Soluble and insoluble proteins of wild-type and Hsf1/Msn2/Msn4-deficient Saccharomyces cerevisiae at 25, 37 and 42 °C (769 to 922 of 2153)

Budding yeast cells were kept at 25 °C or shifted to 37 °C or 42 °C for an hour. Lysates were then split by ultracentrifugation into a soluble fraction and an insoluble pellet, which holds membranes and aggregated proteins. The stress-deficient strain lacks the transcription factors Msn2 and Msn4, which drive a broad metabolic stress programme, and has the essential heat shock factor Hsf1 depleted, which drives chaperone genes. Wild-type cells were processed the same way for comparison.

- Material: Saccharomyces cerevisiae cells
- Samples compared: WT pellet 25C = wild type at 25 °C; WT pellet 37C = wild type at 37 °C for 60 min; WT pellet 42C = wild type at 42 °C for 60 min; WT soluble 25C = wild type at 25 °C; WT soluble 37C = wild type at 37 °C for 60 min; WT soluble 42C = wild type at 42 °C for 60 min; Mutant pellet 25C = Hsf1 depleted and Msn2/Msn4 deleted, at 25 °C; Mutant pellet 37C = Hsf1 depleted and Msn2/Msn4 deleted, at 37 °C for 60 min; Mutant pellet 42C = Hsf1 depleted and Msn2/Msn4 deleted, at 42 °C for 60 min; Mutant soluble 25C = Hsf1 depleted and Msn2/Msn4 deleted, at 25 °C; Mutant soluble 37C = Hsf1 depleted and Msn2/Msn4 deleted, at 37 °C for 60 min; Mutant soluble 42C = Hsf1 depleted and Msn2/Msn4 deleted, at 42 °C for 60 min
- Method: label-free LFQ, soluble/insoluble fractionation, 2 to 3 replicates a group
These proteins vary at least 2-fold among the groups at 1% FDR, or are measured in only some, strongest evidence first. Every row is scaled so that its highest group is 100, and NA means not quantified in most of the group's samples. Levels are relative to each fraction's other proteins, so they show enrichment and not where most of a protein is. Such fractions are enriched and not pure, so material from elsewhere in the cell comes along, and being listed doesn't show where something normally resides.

Gene name	Name	WT pellet 25C	WT pellet 37C	WT pellet 42C	WT soluble 25C	WT soluble 37C	WT soluble 42C	Mutant pellet 25C	Mutant pellet 37C	Mutant pellet 42C	Mutant soluble 25C	Mutant soluble 37C	Mutant soluble 42C
CHA1	Catabolic L-serine/threonine dehydratase	57	60	100	18	13	NA	38	53	48	13	NA	NA
BOS1	Protein transport protein BOS1	100	76	41	14	27	8	93	47	31	10	6	NA
KEL3	Kelch repeat-containing protein 3	57	59	72	78	79	66	43	30	100	69	67	10
CAB2	Phosphopantothenate--cysteine ligase CAB2	24	12	23	81	85	91	19	38	30	73	71	100
POL30	Proliferating cell nuclear antigen	35	20	28	77	73	100	24	20	41	80	86	98
RER2	Dehydrodolichyl diphosphate synthase complex subunit RER2	100	83	54	NA	12	9	73	87	69	NA	NA	NA
MRPL17	Large ribosomal subunit protein mL46	64	68	55	32	28	18	100	61	64	30	15	15
ZWF1	Glucose-6-phosphate 1-dehydrogenase	28	23	37	78	90	85	27	39	44	89	80	100
CBK1	Serine/threonine-protein kinase CBK1	75	65	55	18	14	20	87	100	86	23	11	8
BNA1	3-hydroxyanthranilate 3,4-dioxygenase	9	8	12	57	100	72	NA	7	NA	18	22	26
ABZ2	Aminodeoxychorismate lyase	NA	NA	NA	79	77	58	NA	17	8	100	70	80
CDC28	Cyclin-dependent kinase 1	52	40	94	57	58	33	48	89	100	59	42	17
NUM1	Nuclear migration protein NUM1	68	75	59	38	32	19	65	100	90	32	20	9
PPM1	Leucine carboxyl methyltransferase 1	NA	NA	12	44	62	66	NA	13	17	89	66	100
CPR6	Peptidyl-prolyl cis-trans isomerase CPR6	25	56	65	25	78	100	29	18	21	31	30	39
GLY1	Low specificity L-threonine aldolase	44	22	51	79	77	68	40	54	76	98	100	96
LSM5	LSM complex subunit LSM5	14	16	15	61	76	69	13	15	26	69	78	100
YHB1	Flavohemoprotein	35	17	47	80	75	62	28	54	82	100	64	88
MLP1	Protein MLP1	20	14	18	95	87	70	25	47	58	100	88	46
YDL124W	NADPH-dependent alpha-keto amide reductase	5	11	25	34	100	76	7	26	19	15	53	27
RPL39	Large ribosomal subunit protein eL39	100	55	23	9	9	20	78	30	15	9	13	19
ISW2	ISWI chromatin-remodeling complex ATPase ISW2	100	15	26	2	12	6	12	33	28	1	14	3
VPS45	Vacuolar protein sorting-associated protein 45	48	74	48	18	33	20	62	100	70	16	10	34
ALG2	Alpha-1,3/1,6-mannosyltransferase ALG2	100	83	64	NA	NA	10	89	86	69	NA	NA	NA
RSC3	Chromatin structure-remodeling complex protein RSC3	78	72	58	24	33	37	100	92	62	32	26	11
LAP2	Leucine aminopeptidase 2	26	28	33	86	100	93	14	44	30	67	64	71
ALB1	Ribosome biogenesis protein ALB1	72	60	43	9	13	12	100	47	36	6	14	19
SKP1	Suppressor of kinetochore protein 1	16	20	18	69	58	83	18	21	21	77	100	92
MRN1	RNA-binding protein MRN1	31	60	95	29	22	30	41	100	56	31	7	NA
RNA1	Ran GTPase-activating protein 1	34	19	41	88	100	87	29	33	62	88	89	66
FCF1	rRNA-processing protein FCF1	66	74	57	NA	3	NA	100	45	34	NA	NA	NA
ALT1	Alanine aminotransferase, mitochondrial	25	24	34	100	88	72	19	32	71	88	85	51
YHR112C	Uncharacterized trans-sulfuration enzyme YHR112C	10	5	30	25	39	30	NA	100	23	30	40	45
RDI1	Rho GDP-dissociation inhibitor	21	14	27	71	97	79	16	29	44	63	100	95
TUF1	Elongation factor Tu, mitochondrial	27	20	27	62	89	74	25	27	15	86	87	100
RPN12	26S proteasome regulatory subunit RPN12	21	16	21	76	100	80	18	22	30	88	88	99
KRE6	Beta-glucan synthesis-associated protein KRE6	97	75	53	25	23	27	100	70	40	35	26	16
RVS167	Reduced viability upon starvation protein 167	82	69	100	42	24	19	68	84	80	41	31	18
LST8	Target of rapamycin complex subunit LST8	51	96	100	15	14	43	72	69	78	23	5	5
DPH6	Diphthine--ammonia ligase	14	12	66	81	40	27	8	27	66	100	41	NA
URB2	Nucleolar pre-ribosomal-associated protein 2	95	77	63	22	10	18	100	51	38	19	7	6
WRS1	Tryptophan--tRNA ligase, cytoplasmic	45	24	33	77	79	100	38	35	46	75	78	93
UBC4	Ubiquitin-conjugating enzyme E2 4	5	6	7	42	100	27	5	8	11	31	32	28
HEM2	Delta-aminolevulinic acid dehydratase	24	16	26	61	86	89	19	30	27	100	83	96
TAN1	tRNA acetyltransferase TAN1	14	18	27	100	86	83	NA	24	22	82	62	94
CEG1	mRNA-capping enzyme subunit alpha	16	12	20	84	89	77	28	54	41	100	75	63
SFH5	Phosphatidylinositol transfer protein SFH5	100	58	65	23	25	23	78	52	78	28	14	13
EGD2	Nascent polypeptide-associated complex subunit alpha	34	100	17	57	56	75	62	32	12	66	96	92
UBA1	Ubiquitin-activating enzyme E1 1	30	24	31	69	76	75	31	42	50	77	100	96
DAP2	Dipeptidyl aminopeptidase B	78	81	53	14	18	22	100	65	48	19	12	19
MSC3	Meiotic sister-chromatid recombination protein 3	41	100	66	16	8	25	46	55	31	20	23	16
RPL12B/RPL12A	Large ribosomal subunit protein uL11B	96	92	64	29	24	26	100	67	48	24	19	22
YFR006W	Uncharacterized peptidase YFR006W	25	19	34	80	83	78	27	42	39	89	83	100
ARG1	Argininosuccinate synthase	41	19	38	95	72	100	23	28	33	72	60	73
NUP82	Nucleoporin NUP82	59	66	100	32	25	11	56	92	42	21	20	19
SUB2	ATP-dependent RNA helicase SUB2	42	21	37	87	83	88	40	32	52	90	100	100
CCS1	Superoxide dismutase 1 copper chaperone	19	13	19	81	100	75	14	24	34	70	76	88
WTM1	Transcriptional modulator WTM1	31	30	39	45	82	100	26	34	33	52	84	78
NAT1	N-terminal acetyltransferase A complex subunit NAT1	92	100	68	31	24	42	86	82	64	34	30	35
ACO2	Homocitrate dehydratase, mitochondrial	30	18	30	97	75	88	21	23	47	100	89	75
YPR114W	Uncharacterized TLC domain-containing protein YPR114W	83	100	84	NA	NA	NA	87	8	52	NA	NA	NA
ILV3	Dihydroxy-acid dehydratase, mitochondrial	42	25	29	86	86	88	42	30	39	97	93	100
SDS24	Protein SDS24	NA	6	6	8	100	48	NA	18	NA	7	9	14
YJR096W	Uncharacterized oxidoreductase YJR096W	6	5	34	18	100	88	NA	7	13	22	28	22
NCL1	Multisite-specific tRNA:(cytosine-C(5))-methyltransferase	44	22	41	92	83	100	38	32	36	87	85	99
SOK2	Protein SOK2	18	11	NA	81	36	68	NA	14	25	61	100	72
SVF1	Ceramide-binding protein SVF1	33	14	24	77	67	63	22	24	23	72	69	100
ASC1	Small ribosomal subunit protein RACK1	24	47	19	65	51	90	25	26	21	65	60	100
YPR010C-A	UPF0495 protein YPR010C-A	62	41	64	10	8	15	100	45	56	13	14	22
ELF1	Transcription elongation factor 1	18	20	13	45	26	63	15	14	7	66	100	95
MRPL31	Large ribosomal subunit protein mL60	99	41	38	14	10	17	100	33	35	10	NA	17
TOH1	Probable circularly permuted 1,3-beta-glucanase YJL171C	77	100	85	14	26	24	80	56	69	15	22	42
NUP57	Nucleoporin NUP57	81	84	85	26	19	21	100	91	91	28	29	28
TIM13	Mitochondrial import inner membrane translocase subunit TIM13	20	9	15	60	47	64	22	10	16	59	84	100
MAK5	ATP-dependent RNA helicase MAK5	100	51	46	20	21	13	100	32	64	26	9	4
SIS1	Protein SIS1	42	100	72	26	50	75	45	39	48	28	22	25
NAM7	ATP-dependent helicase NAM7	97	100	81	63	55	50	86	90	91	59	30	22
GDI1	Rab GDP-dissociation inhibitor	26	17	25	63	90	88	21	67	39	81	99	100
UBC13	Ubiquitin-conjugating enzyme E2 13	25	15	20	57	57	52	23	19	11	54	100	48
RPL16A	Large ribosomal subunit protein uL13A	81	100	51	28	18	35	89	55	35	27	23	28
GND1	6-phosphogluconate dehydrogenase, decarboxylating 1	38	25	45	70	88	92	37	46	59	77	100	95
SDS22	Protein phosphatase 1 regulatory subunit SDS22	17	25	65	69	93	92	17	77	48	82	65	100
KTR4	Probable mannosyltransferase KTR4	64	100	68	NA	6	NA	68	68	42	NA	NA	NA
SFA1	S-(hydroxymethyl)glutathione dehydrogenase	23	16	21	66	76	76	23	31	36	62	100	80
CAF16	CCR4-associated factor 16	11	11	8	55	75	52	12	8	12	41	76	100
IML2	Inclusion body clearance protein IML2	19	40	34	4	11	4	12	100	31	9	4	5
MRPL1	Large ribosomal subunit protein uL1m	77	82	53	45	25	19	100	52	46	31	14	17
YNL194C	Uncharacterized plasma membrane protein YNL194C	NA	23	100	NA	NA	8	NA	NA	NA	NA	NA	NA
OXP1	5-oxoprolinase	14	8	17	38	46	38	13	100	30	50	39	50
PRP43	Pre-mRNA-splicing factor ATP-dependent RNA helicase PRP43	100	74	77	45	38	44	93	62	74	35	29	25
FRS2	Phenylalanine--tRNA ligase alpha subunit	38	25	37	72	65	73	35	40	42	82	77	100
ADE6	Phosphoribosylformylglycinamidine synthase	28	18	27	90	75	83	27	32	38	89	68	100
MCM4	DNA replication licensing factor MCM4	54	44	81	36	28	20	47	65	100	41	28	9
RPN10	26S proteasome regulatory subunit RPN10	34	17	25	79	80	92	20	21	35	86	100	98
NGL2	RNA exonuclease NGL2	NA	8	40	100	69	40	9	29	84	87	68	NA
IMD4	Inosine-5'-monophosphate dehydrogenase 4	34	33	23	70	69	69	40	21	19	81	82	100
MCX1	ATP-dependent clpX-like chaperone, mitochondrial	50	42	97	34	27	11	61	60	100	28	24	19
NPL3	Serine/arginine (SR)-type shuttling mRNA binding protein NPL3	35	31	19	61	58	85	38	23	17	65	78	100
TAF12	SAGA complex/transcription factor TFIID complex subunit TAF12	77	79	55	22	13	17	87	100	92	25	37	21
MRPS8	Small ribosomal subunit protein uS8m	74	100	55	24	10	23	86	88	66	35	32	18
VPS13	Intermembrane lipid transfer protein VPS13	46	95	69	9	5	6	65	100	60	7	5	10
YPR127W	Putative pyridoxal reductase	NA	6	52	33	58	100	NA	12	NA	46	34	30
TRP3	Multifunctional tryptophan biosynthesis protein	34	24	41	91	94	100	32	39	50	97	99	99
RPS27B/RPS27A	Small ribosomal subunit protein eS27B	86	100	68	32	13	32	88	50	74	34	34	35
KRS1	Lysine--tRNA ligase, cytoplasmic	46	23	41	98	100	87	39	38	59	91	85	96
SSZ1	Ribosome-associated complex subunit SSZ1	33	100	35	30	21	31	50	46	59	29	28	15
CNB1	Calcineurin subunit B	15	12	46	100	91	58	11	52	37	64	89	97
CIC1	Proteasome-interacting protein CIC1	82	63	55	35	25	34	100	35	38	27	23	24
PCC1	EKC/KEOPS complex subunit PCC1	23	12	28	77	92	84	17	20	NA	93	83	100
SES1	Serine--tRNA ligase, cytoplasmic	36	24	33	80	88	79	32	34	38	83	86	100
RPL13B	Large ribosomal subunit protein eL13B	78	84	38	28	16	30	100	51	34	27	22	28
CET1	mRNA-capping enzyme subunit beta	10	NA	14	75	80	77	23	30	33	97	100	76
YBR053C	Uncharacterized protein YBR053C	12	7	NA	46	100	71	NA	35	NA	51	70	59
RIP1	Cytochrome b-c1 complex subunit Rieske, mitochondrial	82	65	71	22	25	20	100	69	64	27	26	22
CPA1	Carbamoyl phosphate synthase arginine-specific small chain	36	15	75	100	73	79	40	42	56	80	82	68
GPI17	GPI transamidase component GPI17	62	69	50	21	8	NA	100	78	65	NA	14	NA
LYS21	Homocitrate synthase, mitochondrial	39	25	38	74	71	69	37	47	46	65	83	100
RPS6B/RPS6A	Small ribosomal subunit protein eS6B	88	100	52	29	25	34	97	56	45	24	25	28
NUP120	Nucleoporin NUP120	86	53	81	20	7	19	69	100	54	12	7	43
RMT2	Protein arginine N-methyltransferase 2	41	14	57	90	90	6	32	78	100	86	NA	NA
RSM26	Small ribosomal subunit protein mS42	14	28	31	85	99	42	41	25	25	100	73	62
YTM1	Ribosome biogenesis protein YTM1	100	72	58	32	23	40	97	57	53	34	32	19
NHP6A	Non-histone chromosomal protein 6A	55	46	24	62	63	90	66	22	16	76	89	100
DCP1	mRNA-decapping enzyme subunit 1	34	35	32	69	100	42	47	50	67	61	41	10
SCW4	Probable family 17 glucosidase SCW4	20	33	31	64	72	78	21	43	93	77	89	100
YIL108W	Putative zinc metalloproteinase YIL108W	19	20	19	8	17	8	23	100	36	8	9	11
YHR097C	Uncharacterized protein YHR097C	21	100	19	20	48	35	18	16	NA	15	18	28
NNR2	ATP-dependent (S)-NAD(P)H-hydrate dehydratase	NA	18	23	20	100	33	NA	4	NA	NA	NA	NA
KRR1	KRR1 small subunit processome component	86	79	59	37	14	22	100	50	34	36	35	12
LSM3	LSM complex subunit LSM3	4	6	NA	29	46	100	5	12	NA	44	39	70
LTO1	Protein LTO1	NA	NA	NA	27	4	17	NA	100	NA	51	31	11
FUM1	Fumarate hydratase, mitochondrial	30	29	37	81	64	100	28	46	44	99	97	100
RSP5	E3 ubiquitin-protein ligase RSP5	86	100	100	47	47	39	91	88	80	49	39	24
RRP6	Exosome complex exonuclease RRP6	100	76	82	64	48	38	91	55	69	49	42	11
VMA4	V-type proton ATPase subunit E	31	36	31	97	85	70	29	31	41	100	62	78
BUD14	Bud site selection protein 14	NA	59	41	71	61	97	9	16	17	100	76	84
RAD51	DNA repair protein RAD51	26	16	51	58	64	34	19	59	100	70	23	8
NYV1	Vacuolar v-SNARE NYV1	78	100	66	NA	11	NA	75	63	38	NA	NA	NA
RIO2	Serine/threonine-protein kinase RIO2	57	68	83	79	45	11	69	67	100	61	40	NA
FAS2	Fatty acid synthase subunit alpha	97	75	90	34	39	30	100	78	76	37	35	36
YJL055W	LOG family protein YJL055W	19	14	20	89	95	78	15	27	29	81	100	72
YER156C	MYG1 protein YER156C	44	27	46	94	79	100	44	51	53	100	75	93
MAS1	Mitochondrial-processing peptidase subunit beta	22	16	44	77	65	44	9	68	75	100	84	36
QRI1	UDP-N-acetylglucosamine pyrophosphorylase	16	19	20	78	100	80	16	33	37	81	100	72
NBR9	Endonuclease NBR9	97	73	59	NA	NA	10	100	68	88	NA	NA	NA
NNR1	NAD(P)H-hydrate epimerase	NA	9	22	16	100	81	NA	NA	NA	NA	14	14
LDO45	Lipid droplet organization protein LDO45	72	90	100	16	40	NA	76	78	85	NA	13	NA
VPS60	Vacuolar protein-sorting-associated protein 60	NA	NA	NA	37	23	15	4	3	NA	16	41	100
PPH21	Serine/threonine-protein phosphatase PP2A-1 catalytic subunit	16	17	28	100	96	84	19	42	34	97	90	87
RPS3	Small ribosomal subunit protein uS3	81	100	65	39	26	50	80	64	60	34	33	42
MBF1	Multiprotein-bridging factor 1	43	100	56	20	26	62	36	21	13	18	21	20
MRPL11	Large ribosomal subunit protein uL10m	82	81	52	29	14	15	100	59	47	28	15	NA
RPL38	Large ribosomal subunit protein eL38	100	96	65	23	24	29	85	66	49	24	29	31
GRS1	Glycine--tRNA ligase 1, mitochondrial	47	26	50	84	89	100	44	41	52	85	86	99